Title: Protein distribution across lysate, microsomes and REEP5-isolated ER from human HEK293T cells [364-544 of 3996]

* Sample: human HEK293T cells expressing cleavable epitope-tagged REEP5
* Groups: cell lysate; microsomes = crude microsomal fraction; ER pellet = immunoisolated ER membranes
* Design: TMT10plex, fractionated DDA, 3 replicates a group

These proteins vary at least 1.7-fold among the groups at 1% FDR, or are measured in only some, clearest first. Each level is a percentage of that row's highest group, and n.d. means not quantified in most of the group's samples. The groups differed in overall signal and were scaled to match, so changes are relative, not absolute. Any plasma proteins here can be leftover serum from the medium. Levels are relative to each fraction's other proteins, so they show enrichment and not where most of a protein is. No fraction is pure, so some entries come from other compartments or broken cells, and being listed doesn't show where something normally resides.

* TOR1AIP2, Torsin-1A-interacting protein 2; cell lysate = 6, microsomes = 14, ER pellet = 100
* LOXL2, Lysyl oxidase homolog 2; cell lysate = 8, microsomes = 17, ER pellet = 100
* MIA3, Transport and Golgi organization protein 1 homolog; cell lysate = 6, microsomes = 16, ER pellet = 100
* FDFT1, Squalene synthase; cell lysate = 8, microsomes = 15, ER pellet = 100
* DNAJB11, DnaJ homolog subfamily B member 11; cell lysate = 5, microsomes = 13, ER pellet = 100
* DNAJC10, DnaJ homolog subfamily C member 10; cell lysate = 7, microsomes = 16, ER pellet = 100
* CRLF1, Cytokine receptor-like factor 1; cell lysate = 5, microsomes = 14, ER pellet = 100
* TMED5, Transmembrane emp24 domain-containing protein 5; cell lysate = 5, microsomes = 19, ER pellet = 100
* CLSTN1, Calsyntenin-1; cell lysate = 8, microsomes = 20, ER pellet = 100
* PCSK6, Proprotein convertase subtilisin/kexin type 6; cell lysate = 6, microsomes = 16, ER pellet = 100
* SURF4, Surfeit locus protein 4; cell lysate = 8, microsomes = 14, ER pellet = 100
* SNX13, Sorting nexin-13; cell lysate = 8, microsomes = 16, ER pellet = 100
* TMX4, Thioredoxin-related transmembrane protein 4; cell lysate = 7, microsomes = 14, ER pellet = 100
* CALU, Calumenin; cell lysate = 5, microsomes = 17, ER pellet = 100
* VEZT, Vezatin; cell lysate = 7, microsomes = 20, ER pellet = 100
* CST3, Cystatin-C; cell lysate = 6, microsomes = 16, ER pellet = 100
* C1QL4, Complement C1q-like protein 4; cell lysate = 7, microsomes = 11, ER pellet = 100
* MTCL3, Microtubule cross-linking factor 3; cell lysate = 5, microsomes = 9, ER pellet = 100
* EXT2, Exostosin-2; cell lysate = 6, microsomes = 16, ER pellet = 100
* ADAM17, Disintegrin and metalloproteinase domain-containing protein 17; cell lysate = 8, microsomes = 22, ER pellet = 100
* C6orf47, Uncharacterized protein C6orf47; cell lysate = 7, microsomes = 14, ER pellet = 100
* LPCAT3, Lysophospholipid acyltransferase 5; cell lysate = 8, microsomes = 16, ER pellet = 100
* CYB5B, Cytochrome b5 type B; cell lysate = 5, microsomes = 13, ER pellet = 100
* DNAH1, Dynein axonemal heavy chain 1; cell lysate = 7, microsomes = 18, ER pellet = 100
* MBTPS1, Membrane-bound transcription factor site-1 protease; cell lysate = 7, microsomes = 20, ER pellet = 100
* ELOVL2, Very long chain fatty acid elongase 2; cell lysate = 7, microsomes = 12, ER pellet = 100
* DHRS7, Dehydrogenase/reductase SDR family member 7; cell lysate = 6, microsomes = 11, ER pellet = 100
* GOSR2, Golgi SNAP receptor complex member 2; cell lysate = 7, microsomes = 25, ER pellet = 100
* EDEM3, ER degradation-enhancing alpha-mannosidase-like protein 3; cell lysate = 6, microsomes = 15, ER pellet = 100
* LYSMD3, LysM and putative peptidoglycan-binding domain-containing protein 3; cell lysate = 7, microsomes = 13, ER pellet = 100
* TMED9, Transmembrane emp24 domain-containing protein 9; cell lysate = 5, microsomes = 18, ER pellet = 100
* TMED2, Transmembrane emp24 domain-containing protein 2; cell lysate = 7, microsomes = 22, ER pellet = 100
* FURIN, Furin; cell lysate = 6, microsomes = 22, ER pellet = 100
* SERPINH1, Serpin H1; cell lysate = 7, microsomes = 17, ER pellet = 100
* DMD, Dystrophin; cell lysate = 6, microsomes = 9, ER pellet = 100
* PPM1L, Protein phosphatase 1L; cell lysate = 8, microsomes = 15, ER pellet = 100
* LAMB2, Laminin subunit beta-2; cell lysate = 8, microsomes = 22, ER pellet = 100
* PTPN1, Tyrosine-protein phosphatase non-receptor type 1; cell lysate = 4, microsomes = 11, ER pellet = 100
* CYBC1, Cytochrome b-245 chaperone 1; cell lysate = 5, microsomes = 13, ER pellet = 100
* CHST12, Carbohydrate sulfotransferase 12; cell lysate = 6, microsomes = 16, ER pellet = 100
* METTL9, Protein-L-histidine N-pros-methyltransferase; cell lysate = 6, microsomes = 17, ER pellet = 100
* GUCY1B1, Guanylate cyclase soluble subunit beta-1; cell lysate = 7, microsomes = 14, ER pellet = 100
* CYB5A, Cytochrome b5; cell lysate = 7, microsomes = 20, ER pellet = 100
* CYP4F22, Ultra-long-chain fatty acid omega-hydroxylase; cell lysate = 5, microsomes = 12, ER pellet = 100
* EMC9, ER membrane protein complex subunit 9; cell lysate = 8, microsomes = 14, ER pellet = 100
* ALG3, Dol-P-Man:Man(5)GlcNAc(2)-PP-Dol alpha-1,3-mannosyltransferase; cell lysate = 5, microsomes = 10, ER pellet = 100
* SNX14, Sorting nexin-14; cell lysate = 8, microsomes = 13, ER pellet = 100
* VMP1, Vacuole membrane protein 1; cell lysate = 8, microsomes = 14, ER pellet = 100
* HLA-C, HLA class I histocompatibility antigen, C alpha chain; cell lysate = 7, microsomes = 15, ER pellet = 100
* MINPP1, Multiple inositol polyphosphate phosphatase 1; cell lysate = 7, microsomes = 13, ER pellet = 100
* POGLUT2, Protein O-glucosyltransferase 2; cell lysate = 7, microsomes = 15, ER pellet = 100
* PDIA6, Protein disulfide-isomerase A6; cell lysate = 6, microsomes = 15, ER pellet = 100
* DPY19L3, Protein C-mannosyl-transferase DPY19L3; cell lysate = 6, microsomes = 15, ER pellet = 100
* UBXN8, UBX domain-containing protein 8; cell lysate = 5, microsomes = 13, ER pellet = 100
* CGRRF1, Cell growth regulator with RING finger domain protein 1; cell lysate = 8, microsomes = 17, ER pellet = 100
* TP53I11, Tumor protein p53-inducible protein 11; cell lysate = 6, microsomes = 14, ER pellet = 100
* CYP2J2, Cytochrome P450 2J2; cell lysate = 8, microsomes = 18, ER pellet = 100
* ADAMTS17, A disintegrin and metalloproteinase with thrombospondin motifs 17; cell lysate = 8, microsomes = 12, ER pellet = 100
* CHRNA5, Neuronal acetylcholine receptor subunit alpha-5; cell lysate = 5, microsomes = 15, ER pellet = 100
* TMUB2, Transmembrane and ubiquitin-like domain-containing protein 2; cell lysate = 8, microsomes = 17, ER pellet = 100
* NOMO3, BOS complex subunit NOMO3; cell lysate = 7, microsomes = 15, ER pellet = 100
* STX5, Syntaxin-5; cell lysate = 8, microsomes = 22, ER pellet = 100
* SUCO, SUN domain-containing ossification factor; cell lysate = 7, microsomes = 17, ER pellet = 100
* TOR1AIP1, Torsin-1A-interacting protein 1; cell lysate = 6, microsomes = 17, ER pellet = 100
* H6PD, GDH/6PGL endoplasmic bifunctional protein; cell lysate = 5, microsomes = 15, ER pellet = 100
* STT3B, Dolichyl-diphosphooligosaccharide--protein glycosyltransferase subunit STT3B; cell lysate = 8, microsomes = 15, ER pellet = 100
* OSBPL5, Oxysterol-binding protein-related protein 5; cell lysate = 9, microsomes = 16, ER pellet = 100
* NOMO1, BOS complex subunit NOMO1; cell lysate = 7, microsomes = 16, ER pellet = 100
* MXRA7, Matrix-remodeling-associated protein 7; cell lysate = 8, microsomes = 21, ER pellet = 100
* RCE1, CAAX prenyl protease 2; cell lysate = 8, microsomes = 16, ER pellet = 100
* POR, NADPH--cytochrome P450 reductase; cell lysate = 8, microsomes = 14, ER pellet = 100
* EMC3, ER membrane protein complex subunit 3; cell lysate = 8, microsomes = 15, ER pellet = 100
* SSR4, Translocon-associated protein subunit delta; cell lysate = 8, microsomes = 14, ER pellet = 100
* C1GALT1, Glycoprotein-N-acetylgalactosamine 3-beta-galactosyltransferase 1; cell lysate = 8, microsomes = 24, ER pellet = 100
* MYO18A, Unconventional myosin-XVIIIa; cell lysate = 7, microsomes = 14, ER pellet = 100
* PCYOX1, Prenylcysteine oxidase 1; cell lysate = 8, microsomes = 15, ER pellet = 100
* REEP2, Receptor expression-enhancing protein 2; cell lysate = 8, microsomes = 12, ER pellet = 100
* OGFOD3, 2-oxoglutarate and iron-dependent oxygenase domain-containing protein 3; cell lysate = 7, microsomes = 16, ER pellet = 100
* GOSR1, Golgi SNAP receptor complex member 1; cell lysate = 9, microsomes = 48, ER pellet = 100
* DNAJC16, DnaJ homolog subfamily C member 16; cell lysate = 9, microsomes = 18, ER pellet = 100
* SEC11C, Signal peptidase complex catalytic subunit SEC11C; cell lysate = 7, microsomes = 11, ER pellet = 100
* ACSL6, Long-chain-fatty-acid--CoA ligase 6; cell lysate = 8, microsomes = 15, ER pellet = 100
* PON2, Serum paraoxonase/arylesterase 2; cell lysate = 8, microsomes = 16, ER pellet = 100
* CHPF, Chondroitin sulfate synthase 2; cell lysate = 7, microsomes = 19, ER pellet = 100
* FUT4, Alpha-(1,3)-fucosyltransferase 4; cell lysate = 8, microsomes = 19, ER pellet = 100
* LEMD2, LEM domain-containing protein 2; cell lysate = 7, microsomes = 15, ER pellet = 100
* LMAN2, Vesicular integral-membrane protein VIP36; cell lysate = 7, microsomes = 27, ER pellet = 100
* LRIG3, Leucine-rich repeats and immunoglobulin-like domains protein 3; cell lysate = 9, microsomes = 21, ER pellet = 100
* FBN1, Fibrillin-1; cell lysate = 9, microsomes = 22, ER pellet = 100
* SMIM7, Small integral membrane protein 7; cell lysate = 5, microsomes = 12, ER pellet = 100
* ITPRID2, Protein ITPRID2; cell lysate = 8, microsomes = 17, ER pellet = 100
* PTRH2, Peptidyl-tRNA hydrolase 2, mitochondrial; cell lysate = 7, microsomes = 14, ER pellet = 100
* ATP6AP1, V-type proton ATPase subunit S1; cell lysate = 8, microsomes = 18, ER pellet = 100
* MESD, LRP chaperone MESD; cell lysate = 7, microsomes = 18, ER pellet = 100
* GOLM1, Golgi membrane protein 1; cell lysate = 8, microsomes = 27, ER pellet = 100
* ADPGK, ADP-dependent glucokinase; cell lysate = 8, microsomes = 16, ER pellet = 100
* TOR1B, Torsin-1B; cell lysate = 8, microsomes = 14, ER pellet = 100
* MYDGF, Myeloid-derived growth factor; cell lysate = 6, microsomes = 12, ER pellet = 100
* FOXRED2, FAD-dependent oxidoreductase domain-containing protein 2; cell lysate = 7, microsomes = 16, ER pellet = 100
* ATP6V0A2, V-type proton ATPase 116 kDa subunit a 2; cell lysate = 8, microsomes = 34, ER pellet = 100
* DCAKD, Dephospho-CoA kinase domain-containing protein; cell lysate = 8, microsomes = 13, ER pellet = 100
* CNST, Consortin; cell lysate = 8, microsomes = 22, ER pellet = 100
* SYNE3, Nesprin-3; cell lysate = 7, microsomes = 17, ER pellet = 100
* RAB10, Ras-related protein Rab-10; cell lysate = 7, microsomes = 19, ER pellet = 100
* SLC24A1, Sodium/potassium/calcium exchanger 1; cell lysate = 6, microsomes = 19, ER pellet = 100
* GGCX, Vitamin K-dependent gamma-carboxylase; cell lysate = 8, microsomes = 23, ER pellet = 100
* DEGS1, Sphingolipid delta(4)-desaturase DES1; cell lysate = 9, microsomes = 17, ER pellet = 100
* FADS1, Acyl-CoA (8-3)-desaturase; cell lysate = 8, microsomes = 15, ER pellet = 100
* C1orf43, Protein C1orf43; cell lysate = 6, microsomes = 16, ER pellet = 100
* MTCL1, Microtubule cross-linking factor 1; cell lysate = 6, microsomes = 9, ER pellet = 100
* KRT8, Keratin, type II cytoskeletal 8; cell lysate = 5, microsomes = 11, ER pellet = 100
* TYW1, S-adenosyl-L-methionine-dependent tRNA 4-demethylwyosine synthase TYW1; cell lysate = 8, microsomes = 18, ER pellet = 100
* TMED1, Transmembrane emp24 domain-containing protein 1; cell lysate = 6, microsomes = 20, ER pellet = 100
* PLOD2, Procollagen-lysine,2-oxoglutarate 5-dioxygenase 2; cell lysate = 7, microsomes = 21, ER pellet = 100
* MTDH, Protein LYRIC; cell lysate = 6, microsomes = 15, ER pellet = 100
* NID1, Nidogen-1; cell lysate = 9, microsomes = 20, ER pellet = 100
* CERCAM, Inactive glycosyltransferase 25 family member 3; cell lysate = 9, microsomes = 16, ER pellet = 100
* GANAB, Neutral alpha-glucosidase AB; cell lysate = 8, microsomes = 16, ER pellet = 100
* EOGT, EGF domain-specific O-linked N-acetylglucosamine transferase; cell lysate = 9, microsomes = 16, ER pellet = 100
* ERAP1, Endoplasmic reticulum aminopeptidase 1; cell lysate = 9, microsomes = 17, ER pellet = 100
* UBIAD1, UbiA prenyltransferase domain-containing protein 1; cell lysate = 9, microsomes = 26, ER pellet = 100
* RAB21, Ras-related protein Rab-21; cell lysate = 8, microsomes = 22, ER pellet = 100
* SELENOK, Selenoprotein K; cell lysate = 9, microsomes = 11, ER pellet = 100
* LMAN2L, VIP36-like protein; cell lysate = 9, microsomes = 25, ER pellet = 100
* RAB18, Ras-related protein Rab-18; cell lysate = 8, microsomes = 24, ER pellet = 100
* TMEM106C, Transmembrane protein 106C; cell lysate = 9, microsomes = 28, ER pellet = 100
* SPARC, SPARC; cell lysate = 9, microsomes = 18, ER pellet = 100
* MFSD14B, Hippocampus abundant transcript-like protein 1; cell lysate = 8, microsomes = 26, ER pellet = 100
* PTDSS1, Phosphatidylserine synthase 1; cell lysate = 8, microsomes = 20, ER pellet = 100
* FKBP9, Peptidyl-prolyl cis-trans isomerase FKBP9; cell lysate = 8, microsomes = 17, ER pellet = 100
* TMEM120A, Transmembrane protein 120A; cell lysate = 9, microsomes = 17, ER pellet = 100
* PODXL, Podocalyxin; cell lysate = 8, microsomes = 18, ER pellet = 100
* CNPY2, Protein canopy homolog 2; cell lysate = 5, microsomes = 10, ER pellet = 100
* TMTC2, Protein O-mannosyl-transferase TMTC2; cell lysate = 7, microsomes = 15, ER pellet = 100
* APOL2, Apolipoprotein L2; cell lysate = 8, microsomes = 15, ER pellet = 100
* TXNDC5, Thioredoxin domain-containing protein 5; cell lysate = 6, microsomes = 16, ER pellet = 100
* AGPAT4, 1-acyl-sn-glycerol-3-phosphate acyltransferase delta; cell lysate = 8, microsomes = 15, ER pellet = 100
* RABGGTB, Geranylgeranyl transferase type-2 subunit beta; cell lysate = 8, microsomes = 21, ER pellet = 100
* PHTF2, Protein PHTF2; cell lysate = 10, microsomes = 20, ER pellet = 100
* HSPA13, Heat shock 70 kDa protein 13; cell lysate = 9, microsomes = 19, ER pellet = 100
* TMEM214, Transmembrane protein 214; cell lysate = 7, microsomes = 13, ER pellet = 100
* CRTAP, Cartilage-associated protein; cell lysate = 7, microsomes = 17, ER pellet = 100
* FKBP14, Peptidyl-prolyl cis-trans isomerase FKBP14; cell lysate = 7, microsomes = 16, ER pellet = 100
* VMA12, Vacuolar ATPase assembly protein VMA12; cell lysate = 8, microsomes = 13, ER pellet = 100
* PAM, Peptidyl-glycine alpha-amidating monooxygenase; cell lysate = 8, microsomes = 37, ER pellet = 100
* EVC, EvC complex member EVC; cell lysate = 8, microsomes = 13, ER pellet = 100
* HLA-B, HLA class I histocompatibility antigen, B alpha chain; cell lysate = 6, microsomes = 16, ER pellet = 100
* DERL1, Derlin-1; cell lysate = 9, microsomes = 17, ER pellet = 100
* UFSP2, Ufm1-specific protease 2; cell lysate = 9, microsomes = 18, ER pellet = 100
* RAB3B, Ras-related protein Rab-3B; cell lysate = 8, microsomes = 22, ER pellet = 100
* CELSR1, Cadherin EGF LAG seven-pass G-type receptor 1; cell lysate = 9, microsomes = 22, ER pellet = 100
* SLC41A3, Solute carrier family 41 member 3; cell lysate = 8, microsomes = 13, ER pellet = 100
* PDIA4, Protein disulfide-isomerase A4; cell lysate = 7, microsomes = 17, ER pellet = 100
* GXYLT1, Glucoside xylosyltransferase 1; cell lysate = 8, microsomes = 23, ER pellet = 100
* C1GALT1C1, C1GALT1-specific chaperone 1; cell lysate = 6, microsomes = 17, ER pellet = 100
* LAMC1, Laminin subunit gamma-1; cell lysate = 8, microsomes = 19, ER pellet = 100
* FKBP10, Peptidyl-prolyl cis-trans isomerase FKBP10; cell lysate = 6, microsomes = 15, ER pellet = 100
* DOCK6, Dedicator of cytokinesis protein 6; cell lysate = 9, microsomes = 15, ER pellet = 100
* APP, Amyloid-beta precursor protein; cell lysate = 9, microsomes = 20, ER pellet = 100
* TXNDC16, Thioredoxin domain-containing protein 16; cell lysate = 9, microsomes = 18, ER pellet = 100
* ANKLE2, Ankyrin repeat and LEM domain-containing protein 2; cell lysate = 10, microsomes = 18, ER pellet = 100
* LRIG1, Leucine-rich repeats and immunoglobulin-like domains protein 1; cell lysate = 9, microsomes = 20, ER pellet = 100
* TMED3, Transmembrane emp24 domain-containing protein 3; cell lysate = 7, microsomes = 24, ER pellet = 100
* POMT2, Protein O-mannosyl-transferase 2; cell lysate = 9, microsomes = 15, ER pellet = 100
* HS6ST2, Heparan-sulfate 6-O-sulfotransferase 2; cell lysate = 8, microsomes = 19, ER pellet = 100
* PIGO, GPI ethanolamine phosphate transferase 3, catalytic subunit; cell lysate = 9, microsomes = 16, ER pellet = 100
* SKP2, S-phase kinase-associated protein 2; cell lysate = 9, microsomes = 18, ER pellet = 100
* CLSTN3, Calsyntenin-3; cell lysate = 9, microsomes = 21, ER pellet = 100
* ST7L, Suppressor of tumorigenicity 7 protein-like; cell lysate = 8, microsomes = 14, ER pellet = 100
* RCN1, Reticulocalbin-1; cell lysate = 7, microsomes = 15, ER pellet = 100
* GDPD1, Lysophospholipase D GDPD1; cell lysate = 8, microsomes = 13, ER pellet = 100
* PIGG, GPI ethanolamine phosphate transferase 2, catalytic subunit; cell lysate = 10, microsomes = 21, ER pellet = 100
* MAN1A1, Mannosyl-oligosaccharide 1,2-alpha-mannosidase IA; cell lysate = 8, microsomes = 31, ER pellet = 100
* FAM234B, Protein FAM234B; cell lysate = 7, microsomes = 33, ER pellet = 100
* NAAA, N-acylethanolamine-hydrolyzing acid amidase; cell lysate = 10, microsomes = 18, ER pellet = 100
* LRP6, Low-density lipoprotein receptor-related protein 6; cell lysate = 8, microsomes = 22, ER pellet = 100
* CCDC134, Coiled-coil domain-containing protein 134; cell lysate = 6, microsomes = 15, ER pellet = 100
* ST7, Suppressor of tumorigenicity 7 protein; cell lysate = 8, microsomes = 14, ER pellet = 100
* MOGS, Mannosyl-oligosaccharide glucosidase; cell lysate = 9, microsomes = 18, ER pellet = 100
* NFXL1, NF-X1-type zinc finger protein NFXL1; cell lysate = 5, microsomes = 14, ER pellet = 100
* CPT1A, Carnitine O-palmitoyltransferase 1, liver isoform; cell lysate = 8, microsomes = 13, ER pellet = 100